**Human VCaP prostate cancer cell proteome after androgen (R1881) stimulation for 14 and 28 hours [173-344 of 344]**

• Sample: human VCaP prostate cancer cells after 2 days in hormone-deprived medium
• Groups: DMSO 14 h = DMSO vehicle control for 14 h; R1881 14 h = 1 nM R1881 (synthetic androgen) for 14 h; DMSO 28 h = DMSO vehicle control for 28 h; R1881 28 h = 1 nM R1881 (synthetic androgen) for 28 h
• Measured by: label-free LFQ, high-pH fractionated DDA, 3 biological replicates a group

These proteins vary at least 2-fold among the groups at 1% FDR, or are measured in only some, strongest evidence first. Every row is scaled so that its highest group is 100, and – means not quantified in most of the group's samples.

TFAP4 (Transcription factor AP-4) [Q01664]: DMSO 14 h = 82, R1881 14 h = 39, DMSO 28 h = 100, R1881 28 h = 38; PTOV1 (Prostate tumor-overexpressed gene 1 protein) [Q86YD1]: DMSO 14 h = 46, R1881 14 h = 96, DMSO 28 h = 51, R1881 28 h = 100; FAM83F (Protein FAM83F) [Q8NEG4]: DMSO 14 h = 32, R1881 14 h = 100, DMSO 28 h = 31, R1881 28 h = –; ITM2A (Integral membrane protein 2A) [O43736]: DMSO 14 h = 100, R1881 14 h = 49, DMSO 28 h = 89, R1881 28 h = 45; CHKA (Choline kinase alpha) [P35790]: DMSO 14 h = 42, R1881 14 h = 100, DMSO 28 h = 48, R1881 28 h = 90; EXPH5 (Exophilin-5) [Q8NEV8]: DMSO 14 h = 87, R1881 14 h = 31, DMSO 28 h = 100, R1881 28 h = –; CGNL1 (Cingulin-like protein 1) [Q0VF96]: DMSO 14 h = 63, R1881 14 h = 45, DMSO 28 h = 73, R1881 28 h = 100; ADCY6 (Adenylate cyclase type 6) [O43306]: DMSO 14 h = 46, R1881 14 h = 67, DMSO 28 h = 52, R1881 28 h = 100; NR1D2 (Nuclear receptor subfamily 1 group D member 2) [Q14995]: DMSO 14 h = 42, R1881 14 h = –, DMSO 28 h = 100, R1881 28 h = –; ELOVL1 (Very long chain fatty acid elongase 1) [Q9BW60]: DMSO 14 h = 31, R1881 14 h = 42, DMSO 28 h = 60, R1881 28 h = 100; MACIR (Macrophage immunometabolism regulator) [Q96GV9]: DMSO 14 h = 84, R1881 14 h = 39, DMSO 28 h = 100, R1881 28 h = 48; PIK3AP1 (Phosphoinositide 3-kinase adapter protein 1) [Q6ZUJ8]: DMSO 14 h = 40, R1881 14 h = 86, DMSO 28 h = 37, R1881 28 h = 100; SEC14L2 (SEC14-like protein 2) [O76054]: DMSO 14 h = 49, R1881 14 h = 79, DMSO 28 h = 47, R1881 28 h = 100; MTHFR (Methylenetetrahydrofolate reductase (NADPH)) [P42898]: DMSO 14 h = 44, R1881 14 h = 59, DMSO 28 h = 49, R1881 28 h = 100; NOVA2 (RNA-binding protein Nova-2) [Q9UNW9]: DMSO 14 h = 100, R1881 14 h = 95, DMSO 28 h = –, R1881 28 h = 28; UGT8 (2-hydroxyacylsphingosine 1-beta-galactosyltransferase) [Q16880]: DMSO 14 h = 90, R1881 14 h = 57, DMSO 28 h = 100, R1881 28 h = 46; CDCA8 (Borealin) [Q53HL2]: DMSO 14 h = 58, R1881 14 h = 37, DMSO 28 h = 100, R1881 28 h = 64.
CHP1 (Calcineurin B homologous protein 1) [Q99653]: DMSO 14 h = 44, R1881 14 h = 67, DMSO 28 h = 53, R1881 28 h = 100; TSPYL1 (Testis-specific Y-encoded-like protein 1) [Q9H0U9]: DMSO 14 h = 42, R1881 14 h = 100, DMSO 28 h = 46, R1881 28 h = 82; GALNT1 (Polypeptide N-acetylgalactosaminyltransferase 1) [Q10472]: DMSO 14 h = 45, R1881 14 h = 78, DMSO 28 h = 64, R1881 28 h = 100; SAPCD2 (Suppressor APC domain-containing protein 2) [Q86UD0]: DMSO 14 h = 46, R1881 14 h = 71, DMSO 28 h = 59, R1881 28 h = 100; SYNJ1 (Synaptojanin-1) [O43426]: DMSO 14 h = 39, R1881 14 h = 73, DMSO 28 h = 50, R1881 28 h = 100; ABAT (4-aminobutyrate aminotransferase, mitochondrial) [P80404]: DMSO 14 h = 49, R1881 14 h = 71, DMSO 28 h = 52, R1881 28 h = 100; MIGA2 (Mitoguardin 2) [Q7L4E1]: DMSO 14 h = 33, R1881 14 h = 63, DMSO 28 h = 55, R1881 28 h = 100; ENG (Endoglin) [P17813]: DMSO 14 h = 45, R1881 14 h = 46, DMSO 28 h = 50, R1881 28 h = 100; ANKRD10 (Ankyrin repeat domain-containing protein 10) [Q9NXR5]: DMSO 14 h = 46, R1881 14 h = 56, DMSO 28 h = 44, R1881 28 h = 100; COL6A1 (Collagen alpha-1(VI) chain) [P12109]: DMSO 14 h = 85, R1881 14 h = 100, DMSO 28 h = 91, R1881 28 h = 40; DSTN (Destrin) [P60981]: DMSO 14 h = 47, R1881 14 h = 68, DMSO 28 h = 80, R1881 28 h = 100; HMG20B (SWI/SNF-related matrix-associated actin-dependent regulator of chromatin subfamily E member 1-related) [Q9P0W2]: DMSO 14 h = 42, R1881 14 h = 86, DMSO 28 h = 59, R1881 28 h = 100; CYBC1 (Cytochrome b-245 chaperone 1) [Q9BQA9]: DMSO 14 h = 40, R1881 14 h = 85, DMSO 28 h = 52, R1881 28 h = 100; MGAT1 (Alpha-1,3-mannosyl-glycoprotein 2-beta-N-acetylglucosaminyltransferase) [P26572]: DMSO 14 h = 37, R1881 14 h = 74, DMSO 28 h = 44, R1881 28 h = 100; ATG101 (Autophagy-related protein 101) [Q9BSB4]: DMSO 14 h = 30, R1881 14 h = 36, DMSO 28 h = 41, R1881 28 h = 100; PLAAT3 (Phospholipase A and acyltransferase 3) [P53816]: DMSO 14 h = 47, R1881 14 h = 59, DMSO 28 h = 45, R1881 28 h = 100; IREB2 (Iron-responsive element-binding protein 2) [P48200]: DMSO 14 h = 57, R1881 14 h = 73, DMSO 28 h = 46, R1881 28 h = 100.
RSRC1 (Serine/Arginine-related protein 53) [Q96IZ7]: DMSO 14 h = 39, R1881 14 h = 26, DMSO 28 h = 100, R1881 28 h = 72; ASMTL (Probable bifunctional dTTP/UTP pyrophosphatase/methyltransferase protein) [O95671]: DMSO 14 h = 50, R1881 14 h = 75, DMSO 28 h = 65, R1881 28 h = 100; KCTD9 (BTB/POZ domain-containing protein KCTD9) [Q7L273]: DMSO 14 h = 28, R1881 14 h = 49, DMSO 28 h = 59, R1881 28 h = 100; ATG16L1 (Autophagy-related protein 16-1) [Q676U5]: DMSO 14 h = 38, R1881 14 h = 65, DMSO 28 h = 60, R1881 28 h = 100; CGREF1 (Cell growth regulator with EF hand domain protein 1) [Q99674]: DMSO 14 h = 100, R1881 14 h = 84, DMSO 28 h = 76, R1881 28 h = 47; SLC44A4 (Choline transporter-like protein 4) [Q53GD3]: DMSO 14 h = 52, R1881 14 h = 49, DMSO 28 h = 54, R1881 28 h = 100; RAB27A (Ras-related protein Rab-27A) [P51159]: DMSO 14 h = 47, R1881 14 h = 93, DMSO 28 h = –, R1881 28 h = 100; PEX13 (Peroxisomal membrane protein PEX13) [Q92968]: DMSO 14 h = 45, R1881 14 h = 87, DMSO 28 h = 51, R1881 28 h = 100; LRCH4 (Leucine-rich repeat and calponin homology domain-containing protein 4) [O75427]: DMSO 14 h = 40, R1881 14 h = 58, DMSO 28 h = 54, R1881 28 h = 100; CDC42EP4 (Cdc42 effector protein 4) [Q9H3Q1]: DMSO 14 h = 42, R1881 14 h = 71, DMSO 28 h = 49, R1881 28 h = 100; STAP2 (Signal-transducing adaptor protein 2) [Q9UGK3]: DMSO 14 h = 44, R1881 14 h = 68, DMSO 28 h = 50, R1881 28 h = 100; KIF2C (Kinesin-like protein KIF2C) [Q99661]: DMSO 14 h = 32, R1881 14 h = 42, DMSO 28 h = 100, R1881 28 h = 70; MAP3K6 (Mitogen-activated protein kinase kinase kinase 6) [O95382]: DMSO 14 h = 50, R1881 14 h = 95, DMSO 28 h = 37, R1881 28 h = 100; SPAG5 (Sperm-associated antigen 5) [Q96R06]: DMSO 14 h = 60, R1881 14 h = 49, DMSO 28 h = 100, R1881 28 h = 72; ATL2 (Atlastin-2) [Q8NHH9]: DMSO 14 h = 36, R1881 14 h = 55, DMSO 28 h = 73, R1881 28 h = 100; DNAJC14 (DnaJ homolog subfamily C member 14) [Q6Y2X3]: DMSO 14 h = 41, R1881 14 h = 39, DMSO 28 h = 78, R1881 28 h = 100; TIMELESS (Protein timeless homolog) [Q9UNS1]: DMSO 14 h = 73, R1881 14 h = 45, DMSO 28 h = 100, R1881 28 h = 67.
ARG2 (Arginase-2, mitochondrial) [P78540]: DMSO 14 h = 77, R1881 14 h = 54, DMSO 28 h = 100, R1881 28 h = 48; BOD1 (Biorientation of chromosomes in cell division protein 1) [Q96IK1]: DMSO 14 h = 100, R1881 14 h = 68, DMSO 28 h = 59, R1881 28 h = 38; MRPL57 (Large ribosomal subunit protein mL63) [Q9BQC6]: DMSO 14 h = 100, R1881 14 h = 30, DMSO 28 h = 95, R1881 28 h = 53; METTL5 (rRNA N(6)-adenosine-methyltransferase METTL5) [Q9NRN9]: DMSO 14 h = 68, R1881 14 h = 46, DMSO 28 h = 100, R1881 28 h = 83; MAN2A1 (Alpha-mannosidase 2) [Q16706]: DMSO 14 h = 67, R1881 14 h = 100, DMSO 28 h = 49, R1881 28 h = 81; SH3BP4 (SH3 domain-binding protein 4) [Q9P0V3]: DMSO 14 h = 42, R1881 14 h = 79, DMSO 28 h = 45, R1881 28 h = 100; SLC45A3 (Solute carrier family 45 member 3) [Q96JT2]: DMSO 14 h = 50, R1881 14 h = 47, DMSO 28 h = 36, R1881 28 h = 100; PRKAR1B (cAMP-dependent protein kinase type I-beta regulatory subunit) [P31321]: DMSO 14 h = 93, R1881 14 h = 49, DMSO 28 h = 100, R1881 28 h = 43; TP53 (Cellular tumor antigen p53) [P04637]: DMSO 14 h = 86, R1881 14 h = 60, DMSO 28 h = 100, R1881 28 h = 45; NEDD9 (Enhancer of filamentation 1) [Q14511]: DMSO 14 h = 80, R1881 14 h = 44, DMSO 28 h = 100, R1881 28 h = 55; IFRD1 (Interferon-related developmental regulator 1) [O00458]: DMSO 14 h = 92, R1881 14 h = 59, DMSO 28 h = 100, R1881 28 h = 47; PATZ1 (POZ-, AT hook-, and zinc finger-containing protein 1) [Q9HBE1]: DMSO 14 h = 89, R1881 14 h = 63, DMSO 28 h = 100, R1881 28 h = 50; RFNG (Beta-1,3-N-acetylglucosaminyltransferase radical fringe) [Q9Y644]: DMSO 14 h = 46, R1881 14 h = 42, DMSO 28 h = 56, R1881 28 h = 100; ZNF667 (Zinc finger protein 667) [Q5HYK9]: DMSO 14 h = 98, R1881 14 h = 64, DMSO 28 h = 100, R1881 28 h = 45; STX5 (Syntaxin-5) [Q13190]: DMSO 14 h = 60, R1881 14 h = 79, DMSO 28 h = 50, R1881 28 h = 100; NEBL (Nebulette) [O76041]: DMSO 14 h = 34, R1881 14 h = 100, DMSO 28 h = 65, R1881 28 h = 97; TRAM1 (Translocating chain-associated membrane protein 1) [Q15629]: DMSO 14 h = 49, R1881 14 h = 54, DMSO 28 h = 50, R1881 28 h = 100.
EPS8L1 (Epidermal growth factor receptor kinase substrate 8-like protein 1) [Q8TE68]: DMSO 14 h = 48, R1881 14 h = 73, DMSO 28 h = 49, R1881 28 h = 100; SORL1 (Sortilin-related receptor) [Q92673]: DMSO 14 h = 100, R1881 14 h = 56, DMSO 28 h = 73, R1881 28 h = 47; TRPM8 (Transient receptor potential cation channel subfamily M member 8) [Q7Z2W7]: DMSO 14 h = 62, R1881 14 h = 63, DMSO 28 h = 43, R1881 28 h = 100; BASP1 (Brain acid soluble protein 1) [P80723]: DMSO 14 h = 100, R1881 14 h = 93, DMSO 28 h = 70, R1881 28 h = 47; PGAP6 (Post-GPI attachment to proteins factor 6) [Q9HCN3]: DMSO 14 h = –, R1881 14 h = 41, DMSO 28 h = –, R1881 28 h = 100; NUF2 (Kinetochore protein Nuf2) [Q9BZD4]: DMSO 14 h = 62, R1881 14 h = 57, DMSO 28 h = 100, R1881 28 h = 46; B4GALNT3 (Beta-1,4-N-acetylgalactosaminyltransferase 3) [Q6L9W6]: DMSO 14 h = –, R1881 14 h = 100, DMSO 28 h = –, R1881 28 h = 46; ARSA (Arylsulfatase A) [P15289]: DMSO 14 h = 35, R1881 14 h = 43, DMSO 28 h = 60, R1881 28 h = 100; COX20 (Cytochrome c oxidase assembly protein COX20, mitochondrial) [Q5RI15]: DMSO 14 h = 88, R1881 14 h = 48, DMSO 28 h = 100, R1881 28 h = 80; NTAQ1 (Protein N-terminal glutamine amidohydrolase) [Q96HA8]: DMSO 14 h = –, R1881 14 h = 35, DMSO 28 h = 48, R1881 28 h = 100; KCTD21 (BTB/POZ domain-containing protein KCTD21) [Q4G0X4]: DMSO 14 h = 60, R1881 14 h = 86, DMSO 28 h = 39, R1881 28 h = 100; DNAJC1 (DnaJ homolog subfamily C member 1) [Q96KC8]: DMSO 14 h = 46, R1881 14 h = 62, DMSO 28 h = 58, R1881 28 h = 100; MRPL42 (Large ribosomal subunit protein mL42) [Q9Y6G3]: DMSO 14 h = 56, R1881 14 h = 51, DMSO 28 h = 100, R1881 28 h = 32; ZFP36L2 (mRNA decay activator protein ZFP36L2) [P47974]: DMSO 14 h = 100, R1881 14 h = 64, DMSO 28 h = 90, R1881 28 h = 48; FBXO44 (F-box only protein 44) [Q9H4M3]: DMSO 14 h = 54, R1881 14 h = 43, DMSO 28 h = 100, R1881 28 h = 56; PRKCZ (Protein kinase C zeta type) [Q05513]: DMSO 14 h = 49, R1881 14 h = 90, DMSO 28 h = 57, R1881 28 h = 100; CD63 (CD63 antigen) [P08962]: DMSO 14 h = 38, R1881 14 h = 59, DMSO 28 h = 55, R1881 28 h = 100.
ARHGAP29 (Rho GTPase-activating protein 29) [Q52LW3]: DMSO 14 h = 100, R1881 14 h = 68, DMSO 28 h = 86, R1881 28 h = 50; TMA16 (Translation machinery-associated protein 16) [Q96EY4]: DMSO 14 h = 100, R1881 14 h = 87, DMSO 28 h = 85, R1881 28 h = 48; ZSCAN26 (Zinc finger and SCAN domain-containing protein 26) [Q16670]: DMSO 14 h = 65, R1881 14 h = 83, DMSO 28 h = 100, R1881 28 h = 42; GPC6 (Glypican-6) [Q9Y625]: DMSO 14 h = 82, R1881 14 h = 63, DMSO 28 h = 100, R1881 28 h = 38; CBX6 (Chromobox protein homolog 6) [O95503]: DMSO 14 h = 100, R1881 14 h = 48, DMSO 28 h = 83, R1881 28 h = 43; ZNF483 (Zinc finger protein 483) [Q8TF39]: DMSO 14 h = 85, R1881 14 h = 40, DMSO 28 h = 100, R1881 28 h = –; FAM3B (Protein FAM3B) [P58499]: DMSO 14 h = 49, R1881 14 h = 55, DMSO 28 h = 60, R1881 28 h = 100; B4GALT3 (Beta-1,4-galactosyltransferase 3) [O60512]: DMSO 14 h = 39, R1881 14 h = 59, DMSO 28 h = 85, R1881 28 h = 100; NPY (Pro-neuropeptide Y) [P01303]: DMSO 14 h = 100, R1881 14 h = 37, DMSO 28 h = 66, R1881 28 h = 44; RABAC1 (Prenylated Rab acceptor protein 1) [Q9UI14]: DMSO 14 h = 48, R1881 14 h = 84, DMSO 28 h = 53, R1881 28 h = 100; BNIP3 (BCL2/adenovirus E1B 19 kDa protein-interacting protein 3) [Q12983]: DMSO 14 h = 45, R1881 14 h = 100, DMSO 28 h = 38, R1881 28 h = 68; ZC3H6 (Zinc finger CCCH domain-containing protein 6) [P61129]: DMSO 14 h = 80, R1881 14 h = 100, DMSO 28 h = 42, R1881 28 h = 46; PHLPP1 (PH domain leucine-rich repeat-containing protein phosphatase 1) [O60346]: DMSO 14 h = 60, R1881 14 h = 42, DMSO 28 h = 59, R1881 28 h = 100; SLC4A4 (Electrogenic sodium bicarbonate cotransporter 1) [Q9Y6R1]: DMSO 14 h = 100, R1881 14 h = 50, DMSO 28 h = 65, R1881 28 h = 48; CCDC149 (Coiled-coil domain-containing protein 149) [Q6ZUS6]: DMSO 14 h = 48, R1881 14 h = 42, DMSO 28 h = 62, R1881 28 h = 100; SMIM26 (Small integral membrane protein 26) [A0A096LP01]: DMSO 14 h = 45, R1881 14 h = 83, DMSO 28 h = 43, R1881 28 h = 100; RUNDC1 (RUN domain-containing protein 1) [Q96C34]: DMSO 14 h = 46, R1881 14 h = 60, DMSO 28 h = 59, R1881 28 h = 100.
ZFAND5 (AN1-type zinc finger protein 5) [O76080]: DMSO 14 h = 48, R1881 14 h = 100, DMSO 28 h = 50, R1881 28 h = 83; TMEM167B (Protein kish-B) [Q9NRX6]: DMSO 14 h = 69, R1881 14 h = 80, DMSO 28 h = 37, R1881 28 h = 100; TTK (Dual specificity protein kinase TTK) [P33981]: DMSO 14 h = 70, R1881 14 h = 42, DMSO 28 h = 100, R1881 28 h = 51; SH3TC1 (SH3 domain and tetratricopeptide repeat-containing protein 1) [Q8TE82]: DMSO 14 h = 44, R1881 14 h = 72, DMSO 28 h = 50, R1881 28 h = 100; PDCD2 (Programmed cell death protein 2) [Q16342]: DMSO 14 h = 47, R1881 14 h = 55, DMSO 28 h = 65, R1881 28 h = 100; ERH (Enhancer of rudimentary homolog) [P84090]: DMSO 14 h = 64, R1881 14 h = 100, DMSO 28 h = 57, R1881 28 h = 49; SLC1A4 (Neutral amino acid transporter A) [P43007]: DMSO 14 h = 48, R1881 14 h = 90, DMSO 28 h = 64, R1881 28 h = 100; SETDB2 (Histone-lysine N-methyltransferase SETDB2) [Q96T68]: DMSO 14 h = –, R1881 14 h = –, DMSO 28 h = 100, R1881 28 h = 44; IFNGR1 (Interferon gamma receptor 1) [P15260]: DMSO 14 h = –, R1881 14 h = 66, DMSO 28 h = 45, R1881 28 h = 100; ABHD17C (Alpha/beta hydrolase domain-containing protein 17C) [Q6PCB6]: DMSO 14 h = 40, R1881 14 h = 48, DMSO 28 h = 87, R1881 28 h = 100; NIBAN1 (Protein Niban 1) [Q9BZQ8]: DMSO 14 h = 50, R1881 14 h = 76, DMSO 28 h = 47, R1881 28 h = 100; MLLT3 (Protein AF-9) [P42568]: DMSO 14 h = 100, R1881 14 h = 82, DMSO 28 h = 79, R1881 28 h = 48; TXNDC9 (Thioredoxin domain-containing protein 9) [O14530]: DMSO 14 h = 49, R1881 14 h = 72, DMSO 28 h = 54, R1881 28 h = 100; ANKMY2 (Ankyrin repeat and MYND domain-containing protein 2) [Q8IV38]: DMSO 14 h = 48, R1881 14 h = 100, DMSO 28 h = 57, R1881 28 h = 95; TMEM115 (Transmembrane protein 115) [Q12893]: DMSO 14 h = 41, R1881 14 h = 50, DMSO 28 h = 55, R1881 28 h = 100; DNAJC16 (DnaJ homolog subfamily C member 16) [Q9Y2G8]: DMSO 14 h = 47, R1881 14 h = 64, DMSO 28 h = 67, R1881 28 h = 100; PIAS1 (E3 SUMO-protein ligase PIAS1) [O75925]: DMSO 14 h = 48, R1881 14 h = 74, DMSO 28 h = 65, R1881 28 h = 100.
NRF1 (Nuclear respiratory factor 1) [Q16656]: DMSO 14 h = 100, R1881 14 h = 76, DMSO 28 h = 63, R1881 28 h = 46; SNAP25 (Synaptosomal-associated protein 25) [P60880]: DMSO 14 h = 100, R1881 14 h = 64, DMSO 28 h = 77, R1881 28 h = 48; SLC35F2 (Solute carrier family 35 member F2) [Q8IXU6]: DMSO 14 h = 47, R1881 14 h = 68, DMSO 28 h = 65, R1881 28 h = 100; TMEM141 (Transmembrane protein 141) [Q96I45]: DMSO 14 h = –, R1881 14 h = 50, DMSO 28 h = 100, R1881 28 h = –; AMZ2 (Archaemetzincin-2) [Q86W34]: DMSO 14 h = 100, R1881 14 h = 65, DMSO 28 h = 57, R1881 28 h = 40; MNT (Max-binding protein MNT) [Q99583]: DMSO 14 h = 100, R1881 14 h = 71, DMSO 28 h = 93, R1881 28 h = 48; GAS2L1 (GAS2-like protein 1) [Q99501]: DMSO 14 h = 45, R1881 14 h = 66, DMSO 28 h = –, R1881 28 h = 100; GK5 (Glycerol kinase 5) [Q6ZS86]: DMSO 14 h = 49, R1881 14 h = 48, DMSO 28 h = 100, R1881 28 h = 90; METAP1D (Methionine aminopeptidase 1D, mitochondrial) [Q6UB28]: DMSO 14 h = 94, R1881 14 h = 67, DMSO 28 h = 100, R1881 28 h = 45; MEX3A (RNA-binding protein MEX3A) [A1L020]: DMSO 14 h = 100, R1881 14 h = 74, DMSO 28 h = 75, R1881 28 h = 46; PEX3 (Peroxisomal biogenesis factor 3) [P56589]: DMSO 14 h = 48, R1881 14 h = 47, DMSO 28 h = 100, R1881 28 h = 77; SLC2A5 (Solute carrier family 2, facilitated glucose transporter member 5) [P22732]: DMSO 14 h = –, R1881 14 h = 48, DMSO 28 h = –, R1881 28 h = 100; ACIN1 (Apoptotic chromatin condensation inducer in the nucleus) [Q9UKV3]: DMSO 14 h = 97, R1881 14 h = 100, DMSO 28 h = 54, R1881 28 h = 44; GPAT4 (Glycerol-3-phosphate acyltransferase 4) [Q86UL3]: DMSO 14 h = 42, R1881 14 h = 91, DMSO 28 h = 59, R1881 28 h = 100; MST1R (Macrophage-stimulating protein receptor) [Q04912]: DMSO 14 h = 73, R1881 14 h = 46, DMSO 28 h = 100, R1881 28 h = 81; ATG4B (Cysteine protease ATG4B) [Q9Y4P1]: DMSO 14 h = 50, R1881 14 h = 63, DMSO 28 h = 50, R1881 28 h = 100; ALDH1A3 (Retinaldehyde dehydrogenase 3) [P47895]: DMSO 14 h = 60, R1881 14 h = 70, DMSO 28 h = 42, R1881 28 h = 100.
ZNF346 (Zinc finger protein 346) [Q9UL40]: DMSO 14 h = 100, R1881 14 h = 64, DMSO 28 h = 58, R1881 28 h = 43; DHRS3 (Short-chain dehydrogenase/reductase 3) [O75911]: DMSO 14 h = 61, R1881 14 h = 74, DMSO 28 h = 48, R1881 28 h = 100; PODXL2 (Podocalyxin-like protein 2) [Q9NZ53]: DMSO 14 h = 100, R1881 14 h = 48, DMSO 28 h = 96, R1881 28 h = 59; GPCPD1 (Glycerophosphocholine phosphodiesterase GPCPD1) [Q9NPB8]: DMSO 14 h = 52, R1881 14 h = 63, DMSO 28 h = 50, R1881 28 h = 100; SINHCAF (SIN3-HDAC complex-associated factor) [Q9NP50]: DMSO 14 h = 86, R1881 14 h = 48, DMSO 28 h = 100, R1881 28 h = 60; ADIRF (Adipogenesis regulatory factor) [Q15847]: DMSO 14 h = 49, R1881 14 h = 100, DMSO 28 h = 42, R1881 28 h = 52; LIG4 (DNA ligase 4) [P49917]: DMSO 14 h = 66, R1881 14 h = 65, DMSO 28 h = 44, R1881 28 h = 100; ENSP00000431971.2: DMSO 14 h = 100, R1881 14 h = 92, DMSO 28 h = 69, R1881 28 h = 48; GOSR2 (Golgi SNAP receptor complex member 2) [O14653]: DMSO 14 h = 50, R1881 14 h = 81, DMSO 28 h = 55, R1881 28 h = 100; RACGAP1 (Rac GTPase-activating protein 1) [Q9H0H5]: DMSO 14 h = 100, R1881 14 h = 83, DMSO 28 h = 75, R1881 28 h = 47; FBRSL1 (Fibrosin-1-like protein) [Q9HCM7]: DMSO 14 h = 100, R1881 14 h = 49, DMSO 28 h = 89, R1881 28 h = 54; PDK2 ([Pyruvate dehydrogenase (acetyl-transferring)] kinase isozyme 2, mitochondrial) [Q15119]: DMSO 14 h = 100, R1881 14 h = 63, DMSO 28 h = 77, R1881 28 h = 49; PPP2R5B (Serine/threonine-protein phosphatase 2A 56 kDa regulatory subunit beta isoform) [Q15173]: DMSO 14 h = 57, R1881 14 h = 72, DMSO 28 h = 48, R1881 28 h = 100; ADAM15 (Disintegrin and metalloproteinase domain-containing protein 15) [Q13444]: DMSO 14 h = 49, R1881 14 h = 100, DMSO 28 h = 80, R1881 28 h = 91; NDFIP2 (NEDD4 family-interacting protein 2) [Q9NV92]: DMSO 14 h = –, R1881 14 h = 77, DMSO 28 h = 46, R1881 28 h = 100; FXN (Frataxin, mitochondrial) [Q16595]: DMSO 14 h = 100, R1881 14 h = 85, DMSO 28 h = 72, R1881 28 h = 48; TPRG1L (Tumor protein p63-regulated gene 1-like protein) [Q5T0D9]: DMSO 14 h = 45, R1881 14 h = 63, DMSO 28 h = 50, R1881 28 h = 100.
PTGES (Prostaglandin E synthase) [O14684]: DMSO 14 h = 56, R1881 14 h = 48, DMSO 28 h = 97, R1881 28 h = 100; ERF (ETS domain-containing transcription factor ERF) [P50548]: DMSO 14 h = 50, R1881 14 h = 100, DMSO 28 h = 65, R1881 28 h = 68; CDYL2 (Chromodomain Y-like protein 2) [Q8N8U2]: DMSO 14 h = 54, R1881 14 h = 100, DMSO 28 h = 48, R1881 28 h = 83; ARHGEF37 (Rho guanine nucleotide exchange factor 37) [A1IGU5]: DMSO 14 h = 46, R1881 14 h = 71, DMSO 28 h = 52, R1881 28 h = 100; HMGXB3 (HMG domain-containing protein 3) [Q12766]: DMSO 14 h = 48, R1881 14 h = 100, DMSO 28 h = –, R1881 28 h = 89; TMEM167A (Protein kish-A) [Q8TBQ9]: DMSO 14 h = 45, R1881 14 h = 67, DMSO 28 h = 44, R1881 28 h = 100; CYB561 (Transmembrane ascorbate-dependent reductase CYB561) [P49447]: DMSO 14 h = 45, R1881 14 h = 63, DMSO 28 h = 57, R1881 28 h = 100; CKAP2 (Cytoskeleton-associated protein 2) [Q8WWK9]: DMSO 14 h = 50, R1881 14 h = 81, DMSO 28 h = 100, R1881 28 h = 60; HBP1 (HMG box-containing protein 1) [O60381]: DMSO 14 h = 100, R1881 14 h = 53, DMSO 28 h = 85, R1881 28 h = 48; FBXW5 (F-box/WD repeat-containing protein 5) [Q969U6]: DMSO 14 h = 49, R1881 14 h = 69, DMSO 28 h = 53, R1881 28 h = 100; BSDC1 (BSD domain-containing protein 1) [Q9NW68]: DMSO 14 h = 77, R1881 14 h = 91, DMSO 28 h = 49, R1881 28 h = 100; SNAP91 (Clathrin coat assembly protein AP180) [O60641]: DMSO 14 h = 48, R1881 14 h = 100, DMSO 28 h = –, R1881 28 h = 88; VASN (Vasorin) [Q6EMK4]: DMSO 14 h = 49, R1881 14 h = 81, DMSO 28 h = 64, R1881 28 h = 100; ANO10 (Anoctamin-10) [Q9NW15]: DMSO 14 h = 48, R1881 14 h = 55, DMSO 28 h = 63, R1881 28 h = 100; DDA1 (DET1- and DDB1-associated protein 1) [Q9BW61]: DMSO 14 h = 82, R1881 14 h = 100, DMSO 28 h = 50, R1881 28 h = 62; FNDC3B (Fibronectin type III domain-containing protein 3B) [Q53EP0]: DMSO 14 h = 49, R1881 14 h = 69, DMSO 28 h = 57, R1881 28 h = 100; MFSD5 (Molybdate-anion transporter) [Q6N075]: DMSO 14 h = –, R1881 14 h = 67, DMSO 28 h = 49, R1881 28 h = 100.
HS2ST1 (Heparan sulfate 2-O-sulfotransferase 1) [Q7LGA3]: DMSO 14 h = 70, R1881 14 h = 49, DMSO 28 h = 89, R1881 28 h = 100; PMM1 (Phosphomannomutase 1) [Q92871]: DMSO 14 h = 50, R1881 14 h = 56, DMSO 28 h = 53, R1881 28 h = 100.